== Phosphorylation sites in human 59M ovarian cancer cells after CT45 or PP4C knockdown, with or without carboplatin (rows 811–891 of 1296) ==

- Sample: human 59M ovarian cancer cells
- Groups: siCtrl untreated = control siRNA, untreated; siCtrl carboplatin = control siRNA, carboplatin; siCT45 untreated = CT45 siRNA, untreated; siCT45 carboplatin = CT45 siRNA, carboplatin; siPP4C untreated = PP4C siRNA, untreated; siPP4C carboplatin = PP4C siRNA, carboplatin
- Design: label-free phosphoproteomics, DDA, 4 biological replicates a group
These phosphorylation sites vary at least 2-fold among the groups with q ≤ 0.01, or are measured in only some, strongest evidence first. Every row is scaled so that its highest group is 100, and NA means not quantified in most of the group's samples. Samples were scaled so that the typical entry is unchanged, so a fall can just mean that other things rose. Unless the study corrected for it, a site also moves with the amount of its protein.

RalBP1-associated Eps domain-containing protein 1 (REPS1 S540) [Q96D71]: siCtrl untreated = 34, siCtrl carboplatin = 51, siCT45 untreated = 77, siCT45 carboplatin = 100, siPP4C untreated = 46, siPP4C carboplatin = 45; Nucleolar protein 56 (NOP56 S520) [O00567]: siCtrl untreated = 50, siCtrl carboplatin = 100, siCT45 untreated = 45, siCT45 carboplatin = 87, siPP4C untreated = 54, siPP4C carboplatin = 88; Scavenger receptor class F member 2 (SCARF2 S651 and/or S653) [Q96GP6]: siCtrl untreated = 48, siCtrl carboplatin = 47, siCT45 untreated = 84, siCT45 carboplatin = 100, siPP4C untreated = 58, siPP4C carboplatin = 54; Kinesin-like protein KIF13A (KIF13A S1287) [Q9H1H9]: siCtrl untreated = 78, siCtrl carboplatin = 100, siCT45 untreated = 49, siCT45 carboplatin = 36, siPP4C untreated = 68, siPP4C carboplatin = 60; mRNA-decapping enzyme 1A (DCP1A S523) [Q9NPI6]: siCtrl untreated = 57, siCtrl carboplatin = 54, siCT45 untreated = 85, siCT45 carboplatin = 100, siPP4C untreated = 34, siPP4C carboplatin = 75; Phosphatidylinositol 4-kinase beta (PI4KB S277) [Q9UBF8]: siCtrl untreated = 90, siCtrl carboplatin = 91, siCT45 untreated = 72, siCT45 carboplatin = 38, siPP4C untreated = 100, siPP4C carboplatin = 72; C-Jun-amino-terminal kinase-interacting protein 4 (SPAG9 S387) [O60271]: siCtrl untreated = 86, siCtrl carboplatin = 100, siCT45 untreated = 34, siCT45 carboplatin = 51, siPP4C untreated = 32, siPP4C carboplatin = 32; Zyxin (ZYX T270) [Q15942]: siCtrl untreated = 53, siCtrl carboplatin = 46, siCT45 untreated = 100, siCT45 carboplatin = 63, siPP4C untreated = 35, siPP4C carboplatin = 46; Arf-GAP with SH3 domain, ANK repeat and PH domain-containing protein 1 (ASAP1 S1027) [Q9ULH1]: siCtrl untreated = 100, siCtrl carboplatin = 68, siCT45 untreated = 54, siCT45 carboplatin = 33, siPP4C untreated = 59, siPP4C carboplatin = 45; Zinc finger protein 280C (ZNF280C S118) [Q8ND82]: siCtrl untreated = NA, siCtrl carboplatin = 43, siCT45 untreated = 47, siCT45 carboplatin = 86, siPP4C untreated = NA, siPP4C carboplatin = 100; Pleckstrin homology-like domain family B member 2 (PHLDB2 S489) [Q86SQ0]: siCtrl untreated = 100, siCtrl carboplatin = 83, siCT45 untreated = 49, siCT45 carboplatin = 48, siPP4C untreated = 52, siPP4C carboplatin = 52; RNA-binding protein 12B (RBM12B T100) [Q8IXT5]: siCtrl untreated = 81, siCtrl carboplatin = 100, siCT45 untreated = 59, siCT45 carboplatin = 48, siPP4C untreated = 57, siPP4C carboplatin = 37; DnaJ homolog subfamily C member 5 (DNAJC5 S12) [Q9H3Z4]: siCtrl untreated = 95, siCtrl carboplatin = 100, siCT45 untreated = 53, siCT45 carboplatin = 48, siPP4C untreated = 50, siPP4C carboplatin = 45; Hepatoma-derived growth factor (HDGF S165) [P51858]: siCtrl untreated = 99, siCtrl carboplatin = 100, siCT45 untreated = 54, siCT45 carboplatin = 47, siPP4C untreated = 93, siPP4C carboplatin = 84; NHS-like protein 3 (NHSL3 S545) [Q9P206]: siCtrl untreated = 100, siCtrl carboplatin = 90, siCT45 untreated = 51, siCT45 carboplatin = 43, siPP4C untreated = 55, siPP4C carboplatin = 59; Aftiphilin (AFTPH S518) [Q6ULP2]: siCtrl untreated = 79, siCtrl carboplatin = 100, siCT45 untreated = 42, siCT45 carboplatin = 37, siPP4C untreated = 62, siPP4C carboplatin = 62; Ankyrin repeat domain-containing protein 17 (ANKRD17 S2045) [O75179]: siCtrl untreated = 34, siCtrl carboplatin = 74, siCT45 untreated = 73, siCT45 carboplatin = 82, siPP4C untreated = 77, siPP4C carboplatin = 100; Microtubule-associated protein 1A (MAP1A S605) [P78559]: siCtrl untreated = 53, siCtrl carboplatin = 72, siCT45 untreated = 37, siCT45 carboplatin = 62, siPP4C untreated = 81, siPP4C carboplatin = 100; ZZ-type zinc finger-containing protein 3 (ZZZ3 S606) [Q8IYH5]: siCtrl untreated = 100, siCtrl carboplatin = 100, siCT45 untreated = 68, siCT45 carboplatin = 41, siPP4C untreated = 81, siPP4C carboplatin = 59; T-complex protein 11-like protein 2 (TCP11L2 S55) [Q8N4U5]: siCtrl untreated = 32, siCtrl carboplatin = 40, siCT45 untreated = 45, siCT45 carboplatin = 65, siPP4C untreated = NA, siPP4C carboplatin = 100; Syntaxin-17 (STX17 S289) [P56962]: siCtrl untreated = 90, siCtrl carboplatin = NA, siCT45 untreated = 33, siCT45 carboplatin = NA, siPP4C untreated = 100, siPP4C carboplatin = NA; RNA exonuclease 1 homolog (REXO1 S358) [Q8N1G1]: siCtrl untreated = 76, siCtrl carboplatin = 100, siCT45 untreated = 38, siCT45 carboplatin = 46, siPP4C untreated = 87, siPP4C carboplatin = 66; Drebrin (DBN1 S345) [Q16643]: siCtrl untreated = 88, siCtrl carboplatin = 46, siCT45 untreated = 100, siCT45 carboplatin = 98, siPP4C untreated = 79, siPP4C carboplatin = 62; Plakophilin-2 (PKP2 S251) [Q99959]: siCtrl untreated = 100, siCtrl carboplatin = 77, siCT45 untreated = 58, siCT45 carboplatin = 52, siPP4C untreated = 54, siPP4C carboplatin = 40; G protein-regulated inducer of neurite outgrowth 1 (GPRIN1 S75) [Q7Z2K8]: siCtrl untreated = 37, siCtrl carboplatin = 59, siCT45 untreated = 33, siCT45 carboplatin = NA, siPP4C untreated = 82, siPP4C carboplatin = 100; Plectin (PLEC S1435) [Q15149]: siCtrl untreated = 74, siCtrl carboplatin = 68, siCT45 untreated = 50, siCT45 carboplatin = 43, siPP4C untreated = 91, siPP4C carboplatin = 100; Inner centromere protein (INCENP S314) [Q9NQS7]: siCtrl untreated = 54, siCtrl carboplatin = 32, siCT45 untreated = 100, siCT45 carboplatin = 48, siPP4C untreated = 59, siPP4C carboplatin = 38; Neuron navigator 3 (NAV3 S1190) [Q8IVL0]: siCtrl untreated = 80, siCtrl carboplatin = 38, siCT45 untreated = 84, siCT45 carboplatin = 96, siPP4C untreated = 100, siPP4C carboplatin = 34.
Serine/arginine repetitive matrix protein 1 (SRRM1 S429) [Q8IYB3]: siCtrl untreated = 58, siCtrl carboplatin = 52, siCT45 untreated = 100, siCT45 carboplatin = 80, siPP4C untreated = 47, siPP4C carboplatin = 47; Serine/threonine-protein kinase PRP4 homolog (PRP4K S277) [Q13523]: siCtrl untreated = 100, siCtrl carboplatin = 78, siCT45 untreated = 72, siCT45 carboplatin = 45, siPP4C untreated = 52, siPP4C carboplatin = 43; N-alpha-acetyltransferase 10 (NAA10 S205) [P41227]: siCtrl untreated = 100, siCtrl carboplatin = 82, siCT45 untreated = 76, siCT45 carboplatin = 35, siPP4C untreated = 77, siPP4C carboplatin = 52; Centrosomal protein of 170 kDa (CEP170 S1205 and/or S1210) [Q5SW79]: siCtrl untreated = 37, siCtrl carboplatin = NA, siCT45 untreated = 71, siCT45 carboplatin = 100, siPP4C untreated = 50, siPP4C carboplatin = 78; Hepatoma-derived growth factor-related protein 2 (HDGFL2 S240) [Q7Z4V5]: siCtrl untreated = 86, siCtrl carboplatin = 100, siCT45 untreated = 41, siCT45 carboplatin = 56, siPP4C untreated = 42, siPP4C carboplatin = 63; Sister chromatid cohesion protein PDS5 homolog A (PDS5A S1195) [Q29RF7]: siCtrl untreated = NA, siCtrl carboplatin = 83, siCT45 untreated = 66, siCT45 carboplatin = 36, siPP4C untreated = NA, siPP4C carboplatin = 100; Ankyrin-2 (ANK2 S31) [Q01484]: siCtrl untreated = 55, siCtrl carboplatin = 47, siCT45 untreated = 76, siCT45 carboplatin = 66, siPP4C untreated = 100, siPP4C carboplatin = 85; Septin-9 (SEPTIN9 T42) [Q9UHD8]: siCtrl untreated = 56, siCtrl carboplatin = 63, siCT45 untreated = 38, siCT45 carboplatin = 50, siPP4C untreated = 78, siPP4C carboplatin = 100; Translocon-associated protein subunit gamma (SSR3 S105) [Q9UNL2]: siCtrl untreated = NA, siCtrl carboplatin = 100, siCT45 untreated = NA, siCT45 carboplatin = 38, siPP4C untreated = 59, siPP4C carboplatin = 61; Protein capicua homolog (CIC S2282) [Q96RK0]: siCtrl untreated = 100, siCtrl carboplatin = 73, siCT45 untreated = 66, siCT45 carboplatin = 38, siPP4C untreated = 73, siPP4C carboplatin = 57; Band 4.1-like protein 1 (EPB41L1 S648) [Q9H4G0]: siCtrl untreated = 87, siCtrl carboplatin = 100, siCT45 untreated = 85, siCT45 carboplatin = 83, siPP4C untreated = 46, siPP4C carboplatin = 61; Scaffold attachment factor B1 (SAFB S601) [Q15424]: siCtrl untreated = 41, siCtrl carboplatin = 53, siCT45 untreated = 77, siCT45 carboplatin = 32, siPP4C untreated = 100, siPP4C carboplatin = 89; Ubiquilin-1 (UBQLN1 S16) [Q9UMX0]: siCtrl untreated = NA, siCtrl carboplatin = 50, siCT45 untreated = NA, siCT45 carboplatin = 82, siPP4C untreated = 39, siPP4C carboplatin = 100; Centromere protein F (CENPF S1651) [P49454]: siCtrl untreated = 65, siCtrl carboplatin = 55, siCT45 untreated = 41, siCT45 carboplatin = NA, siPP4C untreated = 100, siPP4C carboplatin = 90; Splicing factor, suppressor of white-apricot homolog (SFSWAP S891) [Q12872]: siCtrl untreated = 74, siCtrl carboplatin = 100, siCT45 untreated = 72, siCT45 carboplatin = 59, siPP4C untreated = 34, siPP4C carboplatin = 34; Transformer-2 protein homolog alpha (TRA2A S84 and/or S86 and/or T88) [Q13595]: siCtrl untreated = 35, siCtrl carboplatin = 31, siCT45 untreated = 51, siCT45 carboplatin = 100, siPP4C untreated = 51, siPP4C carboplatin = 48; Protein capicua homolog (CIC S2291) [Q96RK0]: siCtrl untreated = 100, siCtrl carboplatin = 73, siCT45 untreated = 66, siCT45 carboplatin = 38, siPP4C untreated = 73, siPP4C carboplatin = 57; Splicing factor, suppressor of white-apricot homolog (SFSWAP S868 and/or S870) [Q12872]: siCtrl untreated = 69, siCtrl carboplatin = 47, siCT45 untreated = 100, siCT45 carboplatin = 41, siPP4C untreated = 72, siPP4C carboplatin = 34; Microtubule-associated protein 1B (MAP1B S1919) [P46821]: siCtrl untreated = 42, siCtrl carboplatin = 50, siCT45 untreated = 86, siCT45 carboplatin = 100, siPP4C untreated = 82, siPP4C carboplatin = NA; Chromatin assembly factor 1 subunit B (CHAF1B S538) [Q13112]: siCtrl untreated = 38, siCtrl carboplatin = 56, siCT45 untreated = 35, siCT45 carboplatin = NA, siPP4C untreated = 62, siPP4C carboplatin = 100; Nuclear mitotic apparatus protein 1 (NUMA1 S395) [Q14980]: siCtrl untreated = 57, siCtrl carboplatin = 85, siCT45 untreated = 40, siCT45 carboplatin = 45, siPP4C untreated = 91, siPP4C carboplatin = 100; RNA-binding protein 26 (RBM26 S518) [Q5T8P6]: siCtrl untreated = 100, siCtrl carboplatin = 85, siCT45 untreated = 50, siCT45 carboplatin = 49, siPP4C untreated = 51, siPP4C carboplatin = 55; Drebrin (DBN1 T346) [Q16643]: siCtrl untreated = 81, siCtrl carboplatin = 48, siCT45 untreated = 100, siCT45 carboplatin = 62, siPP4C untreated = 66, siPP4C carboplatin = 48; DnaJ homolog subfamily C member 2 (DNAJC2 S49) [Q99543]: siCtrl untreated = 70, siCtrl carboplatin = 51, siCT45 untreated = 100, siCT45 carboplatin = 64, siPP4C untreated = 48, siPP4C carboplatin = 43; Calmodulin-regulated spectrin-associated protein 2 (CAMSAP2 S599) [Q08AD1]: siCtrl untreated = 83, siCtrl carboplatin = 100, siCT45 untreated = 37, siCT45 carboplatin = 54, siPP4C untreated = 99, siPP4C carboplatin = 93; [F-actin]-monooxygenase MICAL2 (MICAL2 S515) [O94851]: siCtrl untreated = 47, siCtrl carboplatin = 100, siCT45 untreated = 47, siCT45 carboplatin = 41, siPP4C untreated = 40, siPP4C carboplatin = 39; Myosin light chain kinase, smooth muscle (MYLK S1779) [Q15746]: siCtrl untreated = 70, siCtrl carboplatin = 37, siCT45 untreated = 100, siCT45 carboplatin = 61, siPP4C untreated = 32, siPP4C carboplatin = 36; RNA-binding motif protein, X chromosome (RBMX/RBMXL1 S215) [P38159]: siCtrl untreated = 100, siCtrl carboplatin = 68, siCT45 untreated = 53, siCT45 carboplatin = 44, siPP4C untreated = 57, siPP4C carboplatin = 53.
Tight junction protein 1 (TJP1 S125 and/or S131) [Q07157]: siCtrl untreated = 34, siCtrl carboplatin = 55, siCT45 untreated = 100, siCT45 carboplatin = 82, siPP4C untreated = 58, siPP4C carboplatin = 75; NEDD4-like E3 ubiquitin-protein ligase WWP2 (WWP2 S211) [O00308]: siCtrl untreated = 100, siCtrl carboplatin = 70, siCT45 untreated = 54, siCT45 carboplatin = 44, siPP4C untreated = 70, siPP4C carboplatin = 41; Forkhead box protein O3 (FOXO3 S7 and/or S12) [O43524]: siCtrl untreated = 100, siCtrl carboplatin = 90, siCT45 untreated = 56, siCT45 carboplatin = 44, siPP4C untreated = 57, siPP4C carboplatin = 48; Protein ENL (MLLT1 S267) [Q03111]: siCtrl untreated = 100, siCtrl carboplatin = 52, siCT45 untreated = 74, siCT45 carboplatin = 39, siPP4C untreated = 48, siPP4C carboplatin = 47; Transcription factor 7-like 2 (TCF7L2 S179) [Q9NQB0]: siCtrl untreated = 94, siCtrl carboplatin = 100, siCT45 untreated = 48, siCT45 carboplatin = 65, siPP4C untreated = 53, siPP4C carboplatin = 57; Protein phosphatase inhibitor 2 (PPP1R2 S121) [P41236]: siCtrl untreated = 74, siCtrl carboplatin = 69, siCT45 untreated = 100, siCT45 carboplatin = 60, siPP4C untreated = 39, siPP4C carboplatin = 58; DNA-directed RNA polymerase I subunit RPA1 (POLR1A T359 and/or T360) [O95602]: siCtrl untreated = 35, siCtrl carboplatin = NA, siCT45 untreated = 100, siCT45 carboplatin = NA, siPP4C untreated = 60, siPP4C carboplatin = 69; Splicing factor, suppressor of white-apricot homolog (SFSWAP S866) [Q12872]: siCtrl untreated = 70, siCtrl carboplatin = 48, siCT45 untreated = 100, siCT45 carboplatin = 41, siPP4C untreated = 71, siPP4C carboplatin = 34; E3 ubiquitin-protein ligase HERC2 (HERC2 S1366) [O95714]: siCtrl untreated = 52, siCtrl carboplatin = NA, siCT45 untreated = 32, siCT45 carboplatin = NA, siPP4C untreated = 67, siPP4C carboplatin = 100; Ubiquitin-like modifier-activating enzyme 5 (UBA5 S358) [Q9GZZ9]: siCtrl untreated = 100, siCtrl carboplatin = 99, siCT45 untreated = 65, siCT45 carboplatin = 66, siPP4C untreated = 44, siPP4C carboplatin = 39; Serine/threonine-protein kinase OSR1 (OXSR1 S427) [O95747]: siCtrl untreated = 46, siCtrl carboplatin = 88, siCT45 untreated = 53, siCT45 carboplatin = 76, siPP4C untreated = 58, siPP4C carboplatin = 100; Melanoma-associated antigen D2 (MAGED2 S5) [Q9UNF1]: siCtrl untreated = 49, siCtrl carboplatin = 44, siCT45 untreated = 64, siCT45 carboplatin = 100, siPP4C untreated = 43, siPP4C carboplatin = 64; [F-actin]-monooxygenase MICAL3 (MICAL3 S1371) [Q7RTP6]: siCtrl untreated = 82, siCtrl carboplatin = 49, siCT45 untreated = 42, siCT45 carboplatin = 37, siPP4C untreated = 100, siPP4C carboplatin = 44; Eukaryotic translation initiation factor 5B (EIF5B S113) [O60841]: siCtrl untreated = 84, siCtrl carboplatin = 69, siCT45 untreated = 100, siCT45 carboplatin = 73, siPP4C untreated = 73, siPP4C carboplatin = 33; Beta-2-syntrophin (SNTB2 S110) [Q13425]: siCtrl untreated = 91, siCtrl carboplatin = 100, siCT45 untreated = 40, siCT45 carboplatin = 59, siPP4C untreated = 83, siPP4C carboplatin = 69; STE20-like serine/threonine-protein kinase (SLK S348) [Q9H2G2]: siCtrl untreated = 47, siCtrl carboplatin = 40, siCT45 untreated = 70, siCT45 carboplatin = 90, siPP4C untreated = 100, siPP4C carboplatin = 94; Unconventional myosin-XVIIIa (MYO18A S728) [Q92614]: siCtrl untreated = 100, siCtrl carboplatin = 75, siCT45 untreated = 56, siCT45 carboplatin = 37, siPP4C untreated = 47, siPP4C carboplatin = 56; Polyhomeotic-like protein 3 (PHC3 S263) [Q8NDX5]: siCtrl untreated = 79, siCtrl carboplatin = 100, siCT45 untreated = 71, siCT45 carboplatin = 34, siPP4C untreated = 49, siPP4C carboplatin = 47; Adenosine 3'-phospho 5'-phosphosulfate transporter 1 (SLC35B2 S427) [Q8TB61]: siCtrl untreated = 98, siCtrl carboplatin = 95, siCT45 untreated = 57, siCT45 carboplatin = 48, siPP4C untreated = 100, siPP4C carboplatin = 50; Microtubule-associated protein 1A (MAP1A S899) [P78559]: siCtrl untreated = 63, siCtrl carboplatin = 56, siCT45 untreated = 66, siCT45 carboplatin = 100, siPP4C untreated = 36, siPP4C carboplatin = 78; Zinc finger and BTB domain-containing protein 7A (ZBTB7A S337) [O95365]: siCtrl untreated = 76, siCtrl carboplatin = 100, siCT45 untreated = 40, siCT45 carboplatin = NA, siPP4C untreated = 71, siPP4C carboplatin = 76; Probable helicase senataxin (SETX S956) [Q7Z333]: siCtrl untreated = 37, siCtrl carboplatin = 68, siCT45 untreated = NA, siCT45 carboplatin = NA, siPP4C untreated = 70, siPP4C carboplatin = 100; Partitioning defective 3 homolog (PARD3 S852) [Q8TEW0]: siCtrl untreated = 72, siCtrl carboplatin = 74, siCT45 untreated = 42, siCT45 carboplatin = 51, siPP4C untreated = 100, siPP4C carboplatin = 65; Serine-threonine kinase receptor-associated protein (STRAP S335 and/or S338) [Q9Y3F4]: siCtrl untreated = 65, siCtrl carboplatin = 100, siCT45 untreated = 37, siCT45 carboplatin = 64, siPP4C untreated = 72, siPP4C carboplatin = 82; Serine/arginine repetitive matrix protein 2 (SRRM2 S1893) [Q9UQ35]: siCtrl untreated = 39, siCtrl carboplatin = 52, siCT45 untreated = 69, siCT45 carboplatin = 100, siPP4C untreated = 75, siPP4C carboplatin = 38.